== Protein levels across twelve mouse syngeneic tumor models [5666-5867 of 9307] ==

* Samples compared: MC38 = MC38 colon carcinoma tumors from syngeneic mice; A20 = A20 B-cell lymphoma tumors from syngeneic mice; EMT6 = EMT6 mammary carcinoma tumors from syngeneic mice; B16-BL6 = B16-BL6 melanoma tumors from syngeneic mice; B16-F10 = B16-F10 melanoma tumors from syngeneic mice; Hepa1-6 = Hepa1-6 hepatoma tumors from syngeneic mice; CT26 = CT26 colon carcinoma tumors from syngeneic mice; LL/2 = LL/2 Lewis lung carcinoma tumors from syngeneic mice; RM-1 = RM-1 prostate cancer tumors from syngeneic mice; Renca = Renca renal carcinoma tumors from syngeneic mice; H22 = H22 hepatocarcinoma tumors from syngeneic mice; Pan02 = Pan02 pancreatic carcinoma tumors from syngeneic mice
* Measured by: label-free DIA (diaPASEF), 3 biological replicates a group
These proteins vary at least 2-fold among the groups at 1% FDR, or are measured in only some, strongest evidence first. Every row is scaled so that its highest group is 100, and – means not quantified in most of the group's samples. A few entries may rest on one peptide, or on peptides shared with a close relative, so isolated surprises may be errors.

Symbol	Accession	Description	MC38	A20	EMT6	B16-BL6	B16-F10	Hepa1-6	CT26	LL/2	RM-1	Renca	H22	Pan02
Epn3	Q91W69	Epsin-3	–	–	–	–	–	35	–	9	–	100	–	16
Il1r1	P13504	Interleukin-1 receptor type 1	27	16	38	–	17	20	42	100	58	30	35	31
Chm	Q9QXG2	Rab proteins geranylgeranyltransferase component A 1	46	50	74	65	36	79	64	60	57	61	100	62
Gtpbp4	Q99ME9	GTP-binding protein 4	65	100	44	56	78	45	52	73	77	30	56	33
Igh-VJ558	P01758	Ig heavy chain V region 108A	9	–	18	20	18	38	23	24	59	15	100	98
Mrps5	Q99N87	Small ribosomal subunit protein uS5m	73	83	34	78	100	58	75	69	76	81	52	40
Stambpl1	Q76N33	AMSH-like protease	24	21	62	14	18	33	16	37	100	44	31	50
Guk1	Q64520	Guanylate kinase	70	87	53	100	55	94	47	70	36	43	90	62
Sdc2	P43407	Syndecan-2	80	–	100	16	22	16	37	26	16	–	–	9
Lmo4	P61969	LIM domain transcription factor LMO4	27	26	44	30	20	81	40	31	56	48	26	100
Frmd8	Q3UFK8	FERM domain-containing protein 8	40	52	68	53	50	42	46	69	100	50	55	78
Vldlr	P98156	Very low-density lipoprotein receptor	–	15	9	–	18	18	100	–	42	33	41	35
Custos	Q3UY34	Protein CUSTOS	42	35	30	62	67	33	100	42	91	83	59	35
Dlat	Q8BMF4	Dihydrolipoyllysine-residue acetyltransferase component of pyruvate dehydrogenase complex, mitochondrial	51	38	52	100	92	48	64	35	41	57	89	43
Chchd2	Q9D1L0	Coiled-coil-helix-coiled-coil-helix domain-containing protein 2	84	98	77	60	100	55	72	28	85	34	55	44
Fbxl8	Q8CIG9	F-box/LRR-repeat protein 8	27	57	73	56	39	73	61	61	72	43	100	76
Uggt1	Q6P5E4	UDP-glucose:glycoprotein glucosyltransferase 1	38	35	49	56	75	33	51	62	75	100	34	44
Stau2	Q8CJ67	Double-stranded RNA-binding protein Staufen homolog 2	50	77	56	52	65	20	49	61	43	100	56	52
Agfg1	Q8K2K6	Arf-GAP domain and FG repeat-containing protein 1	49	29	46	46	34	100	38	50	58	44	51	45
Map2k6	P70236	Dual specificity mitogen-activated protein kinase kinase 6	78	75	51	73	58	46	49	33	57	33	47	100
Cks1b	P61025	Cyclin-dependent kinases regulatory subunit 1	69	69	58	40	46	30	71	79	100	26	47	32
Galk1	Q9R0N0	Galactokinase	75	100	72	70	62	87	36	53	87	86	49	58
Serpinb5	P70124	Serpin B5	29	32	29	26	18	100	21	23	39	35	48	34
Ahcyl2	Q68FL4	Putative adenosylhomocysteinase 3	48	57	100	70	43	55	50	71	40	77	61	59
Mrpl12	Q9DB15	Large ribosomal subunit protein bL12m	40	71	31	73	100	50	41	55	57	60	87	27
Ift81	O35594	Intraflagellar transport protein 81 homolog	36	24	50	51	71	29	45	50	52	97	36	100
Eloa	Q8CB77	Elongin-A	30	37	33	37	34	48	44	43	100	40	67	30
Tapbpl	Q8VD31	Tapasin-related protein	68	86	58	28	21	53	100	60	41	81	62	66
Hmgcs1	Q8JZK9	Hydroxymethylglutaryl-CoA synthase, cytoplasmic	43	64	100	79	53	56	59	37	42	45	28	57
Oxld1	Q9CR10	Oxidoreductase-like domain-containing protein 1	33	54	16	41	63	53	32	25	54	100	45	52
Kptn	Q8VCX6	KICSTOR complex protein kaptin	52	100	41	37	35	35	62	28	45	41	53	43
Rad51	Q08297	DNA repair protein RAD51 homolog 1	54	98	38	48	47	43	49	42	42	40	100	33
Tusc1	Q673H1	Tumor suppressor candidate gene 1 protein homolog	20	21	81	–	–	30	27	–	100	19	21	22
Ssb	P32067	Lupus La protein homolog	66	69	51	50	67	58	70	65	100	51	41	44
Ctc1	Q5SUQ9	CST complex subunit CTC1	73	100	40	84	83	64	84	68	75	50	46	98
Dek	Q7TNV0	Protein DEK	53	100	65	48	36	91	90	63	63	51	72	44
Vars2	Q3U2A8	Valine--tRNA ligase, mitochondrial	57	60	33	69	75	100	52	87	73	52	54	39
Rnpepl1	G5E872	Aminopeptidase RNPEPL1	20	36	52	35	25	35	13	35	29	73	100	34
Phlpp1	Q8CHE4	PH domain leucine-rich repeat-containing protein phosphatase 1	64	39	36	47	57	43	25	100	37	31	56	53
Slc25a16	Q8C0K5	Solute carrier family 25 member 16	38	100	46	67	71	42	34	59	29	87	35	40
Ankrd10	Q99LW0	Ankyrin repeat domain-containing protein 10	100	54	56	29	41	37	44	78	30	21	49	46
Miga1	Q4QQM5	Mitoguardin 1	28	100	–	–	70	–	24	47	44	–	11	11
Rheb	Q921J2	GTP-binding protein Rheb	80	80	85	100	68	34	67	53	53	68	39	57
Lig3	P97386	DNA ligase 3	61	100	31	49	49	66	36	47	55	46	36	44
Btf3l4	Q9CQH7	Transcription factor BTF3 homolog 4	46	39	68	63	53	62	39	65	100	64	65	63
Oip5	A2AQ14	Protein Mis18-beta	26	100	–	13	10	16	22	19	15	–	15	–
Edem1	Q925U4	ER degradation-enhancing alpha-mannosidase-like protein 1	41	29	56	100	76	31	44	37	61	43	67	39
Creld2	Q9CYA0	Protein disulfide isomerase Creld2	37	58	48	83	100	30	75	35	48	89	36	58
Cc2d1a	Q8K1A6	Coiled-coil and C2 domain-containing protein 1A	100	54	74	52	51	40	67	40	58	71	90	70
Jtb	O88824	Protein JTB	32	50	43	61	100	30	35	45	38	58	41	37
Usp36	B1AQJ2	Ubiquitin carboxyl-terminal hydrolase 36	85	59	47	80	100	59	39	77	80	45	85	30
Eipr1	Q8K0G5	EARP and GARP complex-interacting protein 1	59	99	72	50	57	81	67	39	58	100	72	87
Tmem101	Q91VP7	Transmembrane protein 101	67	61	27	82	100	25	34	21	40	47	28	38
Tnfaip3	Q60769	Tumor necrosis factor alpha-induced protein 3	100	52	100	32	31	69	99	45	32	42	66	68
Nrf1	Q9WU00	Nuclear respiratory factor 1	53	100	48	52	50	59	58	58	45	35	54	48
Mcts2	Q9CQ21	Malignant T-cell-amplified sequence 2	65	–	31	46	29	–	24	16	26	43	100	36
Nkiras2	Q9CR56	NF-kappa-B inhibitor-interacting Ras-like protein 2	39	34	34	41	55	100	32	66	39	28	38	45
Hspa4	Q61316	Heat shock 70 kDa protein 4	38	83	59	100	58	60	41	54	80	46	81	60
Sac3d1	A6H687	SAC3 domain-containing protein 1	50	100	41	32	40	75	29	49	55	60	45	37
Lrpprc	Q6PB66	Leucine-rich PPR motif-containing protein, mitochondrial	85	63	38	86	83	48	71	66	60	100	58	39
Zmym4	A2A791	Zinc finger MYM-type protein 4	74	81	76	67	99	35	68	62	100	54	65	57
Alkbh3	Q8K1E6	Alpha-ketoglutarate-dependent dioxygenase alkB homolog 3	35	50	33	52	42	57	58	37	72	100	84	46
Smo	P56726	Protein smoothened	32	–	100	62	57	21	77	66	15	17	–	34
Armt1	A6H630	Damage-control phosphatase ARMT1	78	94	88	48	34	92	73	59	49	100	73	51
Yeats2	Q3TUF7	YEATS domain-containing protein 2	46	60	43	58	56	65	87	64	100	67	29	59
Pcdh19	Q80TF3	Protocadherin-19	22	20	71	15	19	10	100	11	10	31	12	43
Kcnh5	Q920E3	Voltage-gated delayed rectifier potassium channel KCNH5	10	14	–	100	58	–	25	39	24	–	–	37
Mtif2	Q91YJ5	Translation initiation factor IF-2, mitochondrial	56	66	38	72	73	100	79	98	99	72	83	62
Mfsd1	Q9DC37	Lysosomal dipeptide transporter MFSD1	82	35	69	82	100	35	63	84	69	87	61	54
Syncrip	Q7TMK9	Heterogeneous nuclear ribonucleoprotein Q	88	100	71	43	53	60	70	95	87	43	66	68
Pde1b	Q01065	Dual specificity calcium/calmodulin-dependent 3',5'-cyclic nucleotide phosphodiesterase 1B	–	52	10	52	27	84	–	10	100	12	27	17
Pgls	Q9CQ60	6-phosphogluconolactonase	45	79	79	66	33	97	60	74	50	68	100	90
Trim28	Q62318	Transcription intermediary factor 1-beta	42	75	64	47	59	100	84	48	93	44	47	79
Dpp9	Q8BVG4	Dipeptidyl peptidase 9	61	71	100	40	42	75	92	89	84	92	79	90
Brwd1	Q921C3	Bromodomain and WD repeat-containing protein 1	53	100	45	55	54	30	27	54	42	48	44	36
Ms4a3	Q920C4	Membrane-spanning 4-domains subfamily A member 3	–	10	100	–	–	12	31	10	9	33	52	4
Edc3	Q8K2D3	Enhancer of mRNA-decapping protein 3	48	94	48	45	59	100	49	41	93	58	66	47
Fxn	O35943	Frataxin, mitochondrial	35	100	48	83	64	67	61	36	31	34	44	40
Ap2b1	Q9DBG3	AP-2 complex subunit beta	100	41	87	57	50	92	81	61	74	93	68	94
Msto1	Q2YDW2	Protein misato homolog 1	56	58	49	63	58	56	42	58	100	41	35	35
Chmp3	Q9CQ10	Charged multivesicular body protein 3	62	30	73	87	93	83	100	87	53	90	86	73
Eif2s2	Q99L45	Eukaryotic translation initiation factor 2 subunit 2	40	65	83	61	46	76	46	67	71	54	100	38
Polm	Q9JIW4	DNA-directed DNA/RNA polymerase mu	31	27	–	34	36	38	29	22	76	38	100	30
Ranbp10	Q6VN19	Ran-binding protein 10	79	37	84	61	56	83	80	65	70	100	60	65
Irf2bp1	Q8R3Y8	Interferon regulatory factor 2-binding protein 1	43	62	35	35	44	100	66	43	59	37	43	69
Bcat2	O35855	Branched-chain-amino-acid aminotransferase, mitochondrial	37	52	58	63	100	52	94	84	66	61	45	74
Tubgcp3	P58854	Gamma-tubulin complex component 3	70	73	65	81	68	72	84	71	53	100	40	59
Ufl1	Q8CCJ3	E3 UFM1-protein ligase 1	81	100	58	76	93	50	48	69	76	53	38	50
Dido1	Q8C9B9	Death-inducer obliterator 1	30	76	52	44	57	73	61	74	100	42	70	50
Eif4ebp1	Q60876	Eukaryotic translation initiation factor 4E-binding protein 1	90	53	96	28	30	21	59	90	100	88	85	28
Mrpl9	Q99N94	Large ribosomal subunit protein bL9m	88	91	36	81	100	58	70	76	80	70	47	46
Map3k15	A2AQW0	Mitogen-activated protein kinase kinase kinase 15	18	68	30	92	100	19	24	21	–	41	12	25
Tmem88	Q9D0N8	Transmembrane protein 88	31	25	36	21	44	19	76	36	100	–	15	39
Usp18	Q9WTV6	Ubl carboxyl-terminal hydrolase 18	52	33	45	39	15	74	56	16	100	60	31	34
Pcif1	P59114	mRNA (2'-O-methyladenosine-N(6)-)-methyltransferase	38	99	56	49	49	84	100	83	68	86	78	84
Eif5a	P63242	Eukaryotic translation initiation factor 5A-1	58	100	68	38	38	64	55	67	92	47	69	55
Tnfrsf1a	P25118	Tumor necrosis factor receptor superfamily member 1A	94	23	64	76	100	83	71	78	84	64	60	86
Seh1l	Q8R2U0	Nucleoporin SEH1	55	100	39	48	73	49	50	58	54	40	43	38
Proc	P33587	Vitamin K-dependent protein C	25	23	70	49	37	78	49	23	61	36	100	35
Afap1l1	Q8BZI0	Actin filament-associated protein 1-like 1	41	17	46	31	32	89	53	38	100	36	21	34
Emc7	Q9EP72	Endoplasmic reticulum membrane protein complex subunit 7	45	38	38	64	100	29	59	41	45	33	37	39
Ptpra	P18052	Receptor-type tyrosine-protein phosphatase alpha	61	55	75	40	55	36	100	53	70	67	38	60
Hnrnpa2b1	O88569	Heterogeneous nuclear ribonucleoproteins A2/B1	50	100	47	59	86	48	59	75	78	36	44	54
Usp30	Q3UN04	Ubiquitin carboxyl-terminal hydrolase 30	44	55	44	70	86	73	80	100	82	57	30	52
Unkl	Q5FWH2	Putative E3 ubiquitin-protein ligase UNKL	48	45	62	27	32	82	73	79	100	48	58	47
Kat6a	Q8BZ21	Histone acetyltransferase KAT6A	40	100	37	50	55	56	64	40	74	37	61	31
Nup35	Q8R4R6	Nucleoporin NUP35	65	100	38	52	100	52	54	74	74	41	35	38
Aars2	Q14CH7	Alanine--tRNA ligase, mitochondrial	100	63	67	51	71	42	97	89	48	78	61	41
Wdr6	Q99ME2	tRNA (34-2'-O)-methyltransferase regulator WDR6	69	60	54	96	100	36	39	74	60	70	66	61
Tmem128	Q9CZB9	Transmembrane protein 128	82	51	60	47	65	20	71	100	75	31	25	44
Hopx	Q8R1H0	Homeodomain-only protein	5	–	42	–	–	17	–	100	96	–	14	13
Med13l	Q6JPI3	Mediator of RNA polymerase II transcription subunit 13-like	42	37	56	32	40	82	100	25	75	31	71	76
Ddx50	Q99MJ9	ATP-dependent RNA helicase DDX50	83	71	70	100	84	55	66	62	69	74	33	70
Sele	Q00690	E-selectin	–	–	–	72	–	–	100	–	80	–	–	3
Gtf2h4	O70422	General transcription factor IIH subunit 4	79	100	47	38	68	76	59	53	81	52	61	39
Klc2	O88448	Kinesin light chain 2	100	35	80	88	59	61	68	59	47	71	68	90
Tbc1d8	Q9Z1A9	TBC1 domain family member 8	41	30	47	36	21	68	32	63	18	45	60	100
Notum	Q8R116	Palmitoleoyl-protein carboxylesterase NOTUM	–	–	12	–	–	45	–	–	–	14	–	100
Snu13	Q9D0T1	NHP2-like protein 1	55	100	41	33	42	48	66	65	62	35	42	39
P01660	P01660	Ig kappa chain V-III region PC 3741/TEPC 111	15	6	41	18	7	44	22	44	7	15	100	39
Ankzf1	Q80UU1	tRNA endonuclease ANKZF1	100	41	40	37	36	49	46	61	45	47	39	40
Isca2	Q9DCB8	Iron-sulfur cluster assembly 2 homolog, mitochondrial	67	69	67	32	57	82	75	35	100	85	75	54
Mcm3	P25206	DNA replication licensing factor MCM3	85	83	48	81	67	47	84	83	53	100	84	42
Blm	O88700	RecQ-like DNA helicase BLM	58	100	40	66	81	41	42	48	39	35	79	35
Pafah1b1	P63005	Platelet-activating factor acetylhydrolase IB subunit beta	47	42	59	36	35	73	45	47	60	50	100	55
Cnrip1	Q5M8N0	CB1 cannabinoid receptor-interacting protein 1	24	23	37	36	26	27	20	22	36	30	59	100
Tmem131	O70472	Transmembrane protein 131	70	32	40	71	100	39	49	83	72	56	44	42
Erf	P70459	ETS domain-containing transcription factor ERF	50	25	37	79	76	69	47	49	100	33	61	69
Znhit2	Q9QY66	Zinc finger HIT domain-containing protein 2	59	100	57	35	52	78	68	39	92	61	81	47
Abcb10	Q9JI39	ATP-binding cassette sub-family B member 10, mitochondrial	81	35	47	40	67	65	100	72	33	55	82	32
Pold1	P52431	DNA polymerase delta catalytic subunit	79	100	39	49	50	73	69	55	71	63	71	49
Tctn3	Q8R2Q6	Tectonic-3	18	11	56	22	16	–	30	44	12	53	20	100
Dcaf7	P61963	DDB1- and CUL4-associated factor 7	55	100	79	57	62	53	43	60	49	62	49	62
Mta3	Q924K8	Metastasis-associated protein MTA3	60	100	74	50	49	63	51	67	87	37	81	50
Cybc1	Q3TYS2	Cytochrome b-245 chaperone 1	52	100	48	30	42	41	44	51	58	48	38	54
Eps15l1	Q60902	Epidermal growth factor receptor substrate 15-like 1	80	54	82	62	41	96	82	73	67	66	100	83
Slc35a5	Q921R7	UDP-sugar transporter protein SLC35A5	57	–	52	96	100	26	54	84	27	66	41	73
Slc15a3	Q8BPX9	Solute carrier family 15 member 3	100	49	76	22	23	41	64	66	40	33	64	64
Q99KU6	Q99KU6	Bombesin receptor-activated protein C6orf89 homolog	55	37	38	88	100	25	22	40	46	37	24	42
Dppa2	Q9CWH0	Developmental pluripotency-associated protein 2	–	–	–	–	–	100	–	–	–	24	24	–
Srsf10	Q9R0U0	Serine/arginine-rich splicing factor 10	71	100	47	73	100	42	60	79	75	40	37	53
Mpi	Q924M7	Mannose-6-phosphate isomerase	60	43	58	60	42	87	37	51	39	75	79	100
Pnkp	Q9JLV6	Bifunctional polynucleotide phosphatase/kinase	97	78	71	45	34	73	83	61	64	84	100	89
Cdca7	Q9D0M2	Cell division cycle-associated protein 7	38	98	31	21	28	51	50	76	74	38	100	29
Parn	Q8VDG3	Poly(A)-specific ribonuclease PARN	87	100	39	49	55	83	57	60	56	71	59	52
Mrpl11	Q9CQF0	Large ribosomal subunit protein uL11m	100	100	35	96	94	62	66	86	74	67	49	53
Gins4	Q99LZ3	DNA replication complex GINS protein SLD5	85	100	59	56	42	69	84	89	61	67	99	35
Cdkn2aip	Q8BI72	CDKN2A-interacting protein	38	59	42	40	36	100	52	40	52	49	46	34
Cebpzos	Q8BTE5	Protein CEBPZOS	82	31	50	99	100	47	57	87	63	56	36	50
Cfap36	Q8C6E0	Cilia- and flagella-associated protein 36	33	36	69	100	66	38	49	66	71	61	85	61
Ppil2	Q9D787	RING-type E3 ubiquitin-protein ligase PPIL2	52	100	37	48	62	41	39	49	74	77	41	53
Bmpr2	O35607	Bone morphogenetic protein receptor type-2	57	32	58	77	94	57	79	100	65	44	48	70
Slirp	Q9D8T7	SRA stem-loop-interacting RNA-binding protein, mitochondrial	86	70	34	91	88	46	68	74	70	100	52	40
Rbm15	Q0VBL3	RNA-binding protein 15	45	100	50	64	82	52	52	52	100	42	46	37
Emc1	Q8C7X2	ER membrane protein complex subunit 1	67	41	38	68	100	30	62	44	46	47	44	39
Orc6	Q9WUJ8	Origin recognition complex subunit 6	44	100	29	34	36	25	38	55	35	28	80	19
Peg10	Q7TN75	Retrotransposon-derived protein PEG10	–	10	–	57	45	–	–	100	–	–	–	8
Celf1	P28659	CUGBP Elav-like family member 1	47	98	57	37	59	68	64	66	100	74	53	53
Clpp	O88696	ATP-dependent Clp protease proteolytic subunit, mitochondrial	77	84	53	57	100	68	71	70	82	67	75	34
Acp1	Q9D358	Low molecular weight phosphotyrosine protein phosphatase	54	51	41	33	31	60	44	100	58	64	53	55
Acta1	P68134	Actin, alpha skeletal muscle	9	15	34	12	10	20	9	8	20	19	50	100
Exosc7	Q9D0M0	Exosome complex exonuclease RRP42	70	100	48	38	54	51	61	67	59	39	65	44
Hipk2	Q9QZR5	Homeodomain-interacting protein kinase 2	37	52	28	71	54	40	100	60	38	51	24	44
Brd3	Q8K2F0	Bromodomain-containing protein 3	38	100	59	40	33	83	65	62	61	43	81	55
Cyth4	Q80YW0	Cytohesin-4	94	32	100	24	25	44	45	75	50	59	59	94
Lsm2	O35900	U6 snRNA-associated Sm-like protein LSm2	49	88	48	44	35	58	53	55	57	44	100	50
Ppcs	Q8VDG5	Phosphopantothenate--cysteine ligase	66	59	67	76	43	100	44	59	52	78	34	62
Pigk	Q9CXY9	GPI-anchor transamidase	50	44	46	56	100	31	62	53	58	92	39	46
Ctsb	P10605	Cathepsin B	94	37	71	43	51	66	65	100	97	95	60	89
Tatdn3	Q3U1C6	Putative deoxyribonuclease TATDN3	–	41	57	26	–	20	71	16	18	100	44	25
Pcbp1	P60335	Poly(rC)-binding protein 1	42	79	57	95	93	83	64	47	93	81	100	55
Fastkd5	Q7TMV3	FAST kinase domain-containing protein 5, mitochondrial	89	100	41	72	81	62	92	58	91	65	35	31
Tbl1x	Q9QXE7	F-box-like/WD repeat-containing protein TBL1X	69	67	90	37	36	65	65	90	100	63	73	70
Nsrp1	Q5NCR9	Nuclear speckle splicing regulatory protein 1	31	64	31	42	58	38	33	34	100	34	34	28
Mrps14	Q9CR88	Small ribosomal subunit protein uS14m	80	86	33	67	100	62	62	71	70	96	44	39
Jmjd7	P0C872	Bifunctional peptidase and (3S)-lysyl hydroxylase Jmjd7	88	85	28	48	43	100	29	52	57	42	45	61
Rbm3	O89086	RNA-binding protein 3	90	62	31	49	46	40	53	54	100	34	28	51
Cln3	Q61124	Battenin	43	37	41	24	47	45	28	54	35	19	100	59
Slc31a1	Q8K211	High affinity copper uptake protein 1	62	47	26	67	100	27	28	32	22	63	55	27
Ormdl3	Q9CPZ6	ORM1-like protein 3	44	28	37	53	100	28	24	50	42	84	39	50
Ptcd2	Q8R3K3	Pentatricopeptide repeat-containing protein 2, mitochondrial	93	100	34	50	68	74	54	90	57	57	58	47
Cdipt	Q8VDP6	CDP-diacylglycerol--inositol 3-phosphatidyltransferase	50	46	45	69	100	39	49	29	34	37	32	44
Ppm1m	Q8BU27	Protein phosphatase 1M	40	100	35	–	20	25	28	54	24	30	18	50
Wdr1	O88342	WD repeat-containing protein 1	38	38	73	55	37	63	56	66	66	48	52	100
Mars1	Q68FL6	Methionine--tRNA ligase, cytoplasmic	50	81	73	56	40	74	84	62	53	39	100	42
Atp5me	Q06185	ATP synthase F(0) complex subunit e, mitochondrial	47	65	39	100	95	33	58	49	46	40	45	37
Ubxn1	Q922Y1	UBX domain-containing protein 1	100	66	70	43	35	70	46	80	84	49	98	72
Slc7a6	Q8BGK6	Y+L amino acid transporter 2	51	78	100	53	72	42	57	27	31	84	62	27
Ngef	Q8CHT1	Ephexin-1	–	–	29	–	–	18	100	–	16	–	–	20
Rxrb	P28704	Retinoic acid receptor RXR-beta	67	100	41	36	45	67	68	85	85	38	56	61
Cxcl10	P17515	C-X-C motif chemokine 10	99	63	42	100	43	68	21	27	32	31	69	38
Setd6	Q9CWY3	N-lysine methyltransferase SETD6	70	42	39	38	51	95	51	65	40	59	100	37
Rbm25	B2RY56	RNA-binding protein 25	47	98	51	67	87	52	61	67	100	42	62	52
Ppp4r3b	Q922R5	Serine/threonine-protein phosphatase 4 regulatory subunit 3B	36	100	50	38	34	57	61	51	74	42	80	43
Scaf1	Q5U4C3	Splicing factor, arginine/serine-rich 19	44	80	57	65	84	49	65	44	96	55	100	30
Pgs1	Q8BHF7	CDP-diacylglycerol--glycerol-3-phosphate 3-phosphatidyltransferase, mitochondrial	95	35	52	67	87	53	60	100	83	69	64	52
Arhgdib	Q61599	Rho GDP-dissociation inhibitor 2	30	100	65	72	46	43	86	42	68	34	70	69
Spty2d1	Q68FG3	Protein SPT2 homolog	45	37	29	34	50	72	38	41	100	20	80	25
Rars1	Q9D0I9	Arginine--tRNA ligase, cytoplasmic	46	49	64	47	41	87	82	56	73	100	100	49
Syt4	P40749	Synaptotagmin-4	–	–	–	8	100	–	–	–	–	–	–	–
Map4k4	P97820	Mitogen-activated protein kinase kinase kinase kinase 4	75	43	62	63	94	96	48	64	100	56	48	84
Exosc3	Q7TQK4	Exosome complex component RRP40	72	100	46	37	49	54	65	70	67	37	59	43